== Human HEK293T cell proteome after 24 h in cysteine-free, complete or cysteine-excess medium ==

HEK293T cells were grown for 24 h in medium lacking cysteine, in complete medium, or in medium with ten times the usual cysteine, and whole-cell proteomes were compared. Cysteine dioxygenase 1 (CDO1) is the first step in cysteine breakdown, oxidising it to cysteine sulfinic acid. The cullin-RING ubiquitin ligase substrate receptor LRRC58 is stabilised when cysteine is scarce and targets CDO1 for proteasomal degradation, so CDO1 levels track cysteine supply.

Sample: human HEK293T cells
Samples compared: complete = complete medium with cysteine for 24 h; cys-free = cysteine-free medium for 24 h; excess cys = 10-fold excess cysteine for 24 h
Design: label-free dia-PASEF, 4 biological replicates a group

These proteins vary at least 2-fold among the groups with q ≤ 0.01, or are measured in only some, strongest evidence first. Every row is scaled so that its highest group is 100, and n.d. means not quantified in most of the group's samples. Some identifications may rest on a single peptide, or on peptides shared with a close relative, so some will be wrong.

COX19: complete = 81, cys-free = 100, excess cys = 17; NDUFA4: complete = 68, cys-free = 100, excess cys = 10; MT1X: complete = 2, cys-free = 100, excess cys = n.d.; CHCHD5: complete = 64, cys-free = 100, excess cys = 23; GYG1: complete = 75, cys-free = 100, excess cys = 16; CDO1: complete = 15, cys-free = n.d., excess cys = 100; AMD1: complete = 27, cys-free = 27, excess cys = 100; ATF4: complete = 21, cys-free = 100, excess cys = 50; CRIPT: complete = 75, cys-free = 100, excess cys = 29; H1-2: complete = 16, cys-free = 24, excess cys = 100; COA4: complete = 73, cys-free = 100, excess cys = 38; COX6B1: complete = 90, cys-free = 100, excess cys = 39; BBLN: complete = 100, cys-free = 94, excess cys = 35; GNG10: complete = 52, cys-free = 100, excess cys = 28; KDM4A: complete = 48, cys-free = 23, excess cys = 100; UBR7: complete = 54, cys-free = 100, excess cys = 30; ALAS1: complete = 20, cys-free = n.d., excess cys = 100; ZNF22: complete = 30, cys-free = 100, excess cys = 28; MRFAP1: complete = 100, cys-free = 77, excess cys = 38; OXLD1: complete = 65, cys-free = 100, excess cys = 35; XBP1: complete = 31, cys-free = 48, excess cys = 100; ZNF768: complete = 23, cys-free = 100, excess cys = 28; TWSG1: complete = 70, cys-free = 100, excess cys = 34; BET1L: complete = 53, cys-free = 100, excess cys = 27; PCLAF: complete = 100, cys-free = 97, excess cys = 45; MSRB2: complete = 62, cys-free = 100, excess cys = 39.
COQ8A: complete = 95, cys-free = 100, excess cys = 33; ZNF446: complete = 51, cys-free = 100, excess cys = 29; COA5: complete = 74, cys-free = 100, excess cys = 44; GNG5: complete = 41, cys-free = 100, excess cys = 32; TRIM44: complete = 73, cys-free = 100, excess cys = 38; PTK7: complete = 83, cys-free = 100, excess cys = 41; SMIM20: complete = 38, cys-free = 100, excess cys = 32; PLOD2: complete = 56, cys-free = 100, excess cys = 36; NCAPD3: complete = 84, cys-free = 27, excess cys = 100; COX17: complete = 77, cys-free = 100, excess cys = 47; FYTTD1: complete = 46, cys-free = 100, excess cys = 37; ZNF629: complete = 38, cys-free = 100, excess cys = 31; MAP1LC3B2/MAP1LC3B: complete = 58, cys-free = 46, excess cys = 100; CASP8AP2: complete = 100, cys-free = 34, excess cys = 57; DHFR: complete = 62, cys-free = 100, excess cys = 44; PSRC1: complete = 77, cys-free = 100, excess cys = 42; VAMP2: complete = 51, cys-free = 100, excess cys = 41; CD59: complete = 37, cys-free = 100, excess cys = 34; VAMP4: complete = 54, cys-free = 100, excess cys = 35; TESMIN: complete = 100, cys-free = 55, excess cys = 33; DDR2: complete = 39, cys-free = 100, excess cys = 47; BMS1: complete = 100, cys-free = 33, excess cys = 81; GPX1: complete = 29, cys-free = 54, excess cys = 100; CTCF: complete = 48, cys-free = 100, excess cys = 44; CDKN2D: complete = 100, cys-free = 32, excess cys = 33; PSAT1: complete = 40, cys-free = 100, excess cys = 62.
POMP: complete = 100, cys-free = 79, excess cys = 44; CEBPB: complete = 46, cys-free = 100, excess cys = 48; ZBED3: complete = 37, cys-free = 100, excess cys = 59; SLC1A4: complete = 41, cys-free = 100, excess cys = 50; SFT2D3: complete = 51, cys-free = 100, excess cys = 37; MRPS18A: complete = 56, cys-free = 100, excess cys = 44; IMMT: complete = 100, cys-free = 35, excess cys = 95; ZNF771: complete = 40, cys-free = 100, excess cys = 62; ZNF48: complete = 39, cys-free = 100, excess cys = 41; ZFX: complete = 41, cys-free = 100, excess cys = 50; MRPS18C: complete = 78, cys-free = 100, excess cys = 49; NDUFS5: complete = 75, cys-free = 100, excess cys = 46; ZNF330: complete = 60, cys-free = 100, excess cys = 49; SREK1: complete = 100, cys-free = 38, excess cys = 79; CEP85L: complete = 72, cys-free = 35, excess cys = 100; GNL3: complete = 87, cys-free = 43, excess cys = 100; NDUFA7: complete = 58, cys-free = 100, excess cys = 42; KIF5C: complete = 100, cys-free = 35, excess cys = 78; CTNNBIP1: complete = 75, cys-free = 100, excess cys = 40; ATF2: complete = 73, cys-free = 100, excess cys = 50; DHX37: complete = 100, cys-free = 38, excess cys = 98; EAPP: complete = 66, cys-free = 100, excess cys = 50; YTHDC1: complete = 85, cys-free = 41, excess cys = 100; FHL2: complete = 32, cys-free = 100, excess cys = 31; SRGAP2: complete = 100, cys-free = 39, excess cys = 81; IFNGR1: complete = 100, cys-free = 59, excess cys = 48.
TSPYL1: complete = 100, cys-free = 42, excess cys = 47; SMC2: complete = 100, cys-free = 39, excess cys = 100; LETM1: complete = 100, cys-free = 38, excess cys = 85; TTF2: complete = 89, cys-free = 40, excess cys = 100; TSPAN9: complete = 38, cys-free = 100, excess cys = 35; TERF2: complete = 100, cys-free = 42, excess cys = 83; RRP1: complete = 100, cys-free = 42, excess cys = 93; VAMP3: complete = 64, cys-free = 100, excess cys = 47; CKAP5: complete = 100, cys-free = 45, excess cys = 95; APLF: complete = 41, cys-free = 100, excess cys = 42; FOXO3: complete = 58, cys-free = 100, excess cys = 48; CITED1: complete = 100, cys-free = 44, excess cys = 73; DDX10: complete = 100, cys-free = 39, excess cys = 91; MAP1S: complete = 100, cys-free = 39, excess cys = 75; BCL2L12: complete = 83, cys-free = 100, excess cys = 47; RB1CC1: complete = 100, cys-free = 42, excess cys = 88; C5orf22: complete = 80, cys-free = 46, excess cys = 100; C4orf46: complete = 100, cys-free = 92, excess cys = 47; TMEM123: complete = 37, cys-free = 100, excess cys = 39; FAM120B: complete = 100, cys-free = 36, excess cys = 80; TAF3: complete = 100, cys-free = 41, excess cys = 62; ASNS: complete = 44, cys-free = 100, excess cys = 58; BUB1B: complete = 95, cys-free = 49, excess cys = 100; CYP51A1: complete = 94, cys-free = 100, excess cys = 39; RRP12: complete = 94, cys-free = 49, excess cys = 100; TPRN: complete = 100, cys-free = 64, excess cys = 43.
ZBTB8OS: complete = 100, cys-free = 49, excess cys = 98; ZNF70: complete = 39, cys-free = 100, excess cys = 44; INPP5J: complete = 79, cys-free = 39, excess cys = 100; SWAP70: complete = 100, cys-free = 44, excess cys = 93; CNBP: complete = 44, cys-free = 100, excess cys = 56; ARID3A: complete = 89, cys-free = 44, excess cys = 100; SDCCAG8: complete = 65, cys-free = 100, excess cys = 47; GGNBP2: complete = 98, cys-free = 44, excess cys = 100; RBM12B: complete = 100, cys-free = 40, excess cys = 71; CHMP7: complete = 97, cys-free = 47, excess cys = 100; KIF5B: complete = 100, cys-free = 42, excess cys = 89; ENPP1: complete = 63, cys-free = 100, excess cys = 41; CD81: complete = 43, cys-free = 100, excess cys = 44; FXR2: complete = 100, cys-free = 43, excess cys = 94; CHCHD7: complete = 71, cys-free = 100, excess cys = 48; SCD: complete = 93, cys-free = 100, excess cys = 48; TOP2A: complete = 100, cys-free = 44, excess cys = 83; KLC2: complete = 86, cys-free = 46, excess cys = 100; MALSU1: complete = 38, cys-free = 59, excess cys = 100; COX7A2: complete = 100, cys-free = 86, excess cys = 48; SMC4: complete = 80, cys-free = 45, excess cys = 100; KCT2: complete = 38, cys-free = 100, excess cys = 67; CHMP6: complete = 52, cys-free = 100, excess cys = 44; SRPK1: complete = 86, cys-free = 45, excess cys = 100; SRRM1: complete = 100, cys-free = 50, excess cys = 72; ZNF358: complete = 40, cys-free = 100, excess cys = 50.
GSE1: complete = 100, cys-free = 39, excess cys = 79; PODXL2: complete = 73, cys-free = 100, excess cys = 44; PSPH: complete = 45, cys-free = 100, excess cys = 89; PCSK1N: complete = 100, cys-free = 82, excess cys = 47; CTH: complete = 46, cys-free = 100, excess cys = 68; SRPK2: complete = 90, cys-free = 40, excess cys = 100; LIMD2: complete = 52, cys-free = 100, excess cys = 44; BAHD1: complete = 100, cys-free = 47, excess cys = 58; NF2: complete = 100, cys-free = 39, excess cys = 95; CEBPZ: complete = 100, cys-free = 46, excess cys = 81; RCHY1: complete = 37, cys-free = 100, excess cys = 53; SLC38A2: complete = 50, cys-free = 100, excess cys = 56; ZC3HAV1L: complete = 43, cys-free = 100, excess cys = 72; SESN2: complete = 43, cys-free = 100, excess cys = 85; TLN1: complete = 100, cys-free = 46, excess cys = 95; SMC1A: complete = 100, cys-free = 43, excess cys = 85; KIFC1: complete = 100, cys-free = 45, excess cys = 86; TUT7: complete = 79, cys-free = 38, excess cys = 100; MRPS34: complete = 49, cys-free = 100, excess cys = 45; STEAP3: complete = 67, cys-free = 100, excess cys = 45; CCAR1: complete = 100, cys-free = 49, excess cys = 80; CENPE: complete = 100, cys-free = 49, excess cys = 95; ZSCAN26: complete = 49, cys-free = 100, excess cys = 45; EIF3A: complete = 100, cys-free = 49, excess cys = 91; KDM2B: complete = 100, cys-free = 41, excess cys = 78; NOP14: complete = 100, cys-free = 48, excess cys = 78.
SETD5: complete = 100, cys-free = 85, excess cys = 43; GNL2: complete = 100, cys-free = 47, excess cys = 84; SLC7A1: complete = 49, cys-free = 100, excess cys = 59; DDX59: complete = 100, cys-free = 44, excess cys = 90; NOM1: complete = 100, cys-free = 45, excess cys = 84; MCM10: complete = 100, cys-free = 41, excess cys = 70; GNG7: complete = 40, cys-free = 100, excess cys = 39; NICOL1: complete = 100, cys-free = 41, excess cys = n.d.; MRNIP: complete = 70, cys-free = 100, excess cys = 46; LZTS2: complete = 84, cys-free = 45, excess cys = 100; MSN: complete = 100, cys-free = 47, excess cys = 93; CDC5L: complete = 100, cys-free = 44, excess cys = 75; MAGED2: complete = 100, cys-free = 48, excess cys = 86; ISCA1: complete = 68, cys-free = 100, excess cys = 50; ITPKC: complete = 93, cys-free = 47, excess cys = 100; CD9: complete = 42, cys-free = 100, excess cys = 47; MAGED4: complete = 100, cys-free = 47, excess cys = 95; SRR: complete = 60, cys-free = 100, excess cys = 42; RBM25: complete = 100, cys-free = 48, excess cys = 92; TAOK1: complete = 100, cys-free = 42, excess cys = 88; UBXN2B: complete = 80, cys-free = 50, excess cys = 100; BAZ1A: complete = 93, cys-free = 47, excess cys = 100; COX6C: complete = 53, cys-free = 100, excess cys = 45; ZNF286A: complete = 67, cys-free = 100, excess cys = 48; SCYL1: complete = 100, cys-free = 46, excess cys = 82; PAXBP1: complete = 100, cys-free = 46, excess cys = 85.
ROCK2: complete = 100, cys-free = 45, excess cys = 78; LAS1L: complete = 100, cys-free = 49, excess cys = 90; FTSJ3: complete = 100, cys-free = 46, excess cys = 86; LARP1: complete = 100, cys-free = 48, excess cys = 86; CDC40: complete = 100, cys-free = 48, excess cys = 79; MRPL17: complete = 43, cys-free = 100, excess cys = 47; IL17RA: complete = 100, cys-free = 52, excess cys = 50; PCF11: complete = 100, cys-free = 49, excess cys = 89; RNF40: complete = 100, cys-free = 47, excess cys = 83; KLF5: complete = 82, cys-free = 100, excess cys = 50; MDN1: complete = 100, cys-free = 47, excess cys = 79; AKAP17A: complete = 97, cys-free = 47, excess cys = 100; RPAP2: complete = 85, cys-free = 48, excess cys = 100; RNF20: complete = 100, cys-free = 50, excess cys = 86; GTPBP1: complete = 100, cys-free = 48, excess cys = 85; POLA1: complete = 100, cys-free = 46, excess cys = 87; FHOD1: complete = 100, cys-free = 48, excess cys = 82; BPTF: complete = 100, cys-free = 48, excess cys = 85; FAM8A1: complete = 100, cys-free = 43, excess cys = 95; GNG4: complete = 46, cys-free = 100, excess cys = 47; CIT: complete = 100, cys-free = 44, excess cys = 84; RIOK2: complete = 100, cys-free = 47, excess cys = 70; RNPS1: complete = 100, cys-free = 47, excess cys = 71; KCTD17: complete = 67, cys-free = 100, excess cys = 49; TOP2B: complete = 100, cys-free = 48, excess cys = 84; TUBA1A: complete = 66, cys-free = 48, excess cys = 100.
UQCRQ: complete = 45, cys-free = 100, excess cys = 56; FAM117A: complete = 74, cys-free = 100, excess cys = 47; KIF4A: complete = 100, cys-free = 47, excess cys = 85; AHCYL2: complete = 75, cys-free = 45, excess cys = 100; DDX47: complete = 95, cys-free = 46, excess cys = 100; CRAMP1: complete = 100, cys-free = 46, excess cys = 70; CD302: complete = 56, cys-free = 100, excess cys = 49; PPAN: complete = 64, cys-free = 45, excess cys = 100; JMJD6: complete = 81, cys-free = 48, excess cys = 100; ATAD3B: complete = 100, cys-free = 50, excess cys = 80; PNPT1: complete = 98, cys-free = 48, excess cys = 100; POFUT1: complete = 50, cys-free = 100, excess cys = 60; XAB2: complete = 100, cys-free = 48, excess cys = 89; SMARCC2: complete = 100, cys-free = 48, excess cys = 87; BRD2: complete = 79, cys-free = 49, excess cys = 100; MKKS: complete = 48, cys-free = 100, excess cys = 50; COL4A2: complete = 100, cys-free = 78, excess cys = 49; RDX: complete = 100, cys-free = 49, excess cys = 82; WDR46: complete = 81, cys-free = 49, excess cys = 100.

CDO1 is highest with excess cysteine and was not detected after cysteine withdrawal, and ALAS1 follows the same pattern. ATF4, the integrated stress response transcription factor induced by amino acid shortage, and metallothionein MT1X both peak in cysteine-free medium. Several cytochrome c oxidase subunits and assembly factors (COX19, NDUFA4, CHCHD5, COA4, COA5, COX6B1), many of them small cysteine-rich intermembrane-space proteins, are highest without cysteine and lowest with excess.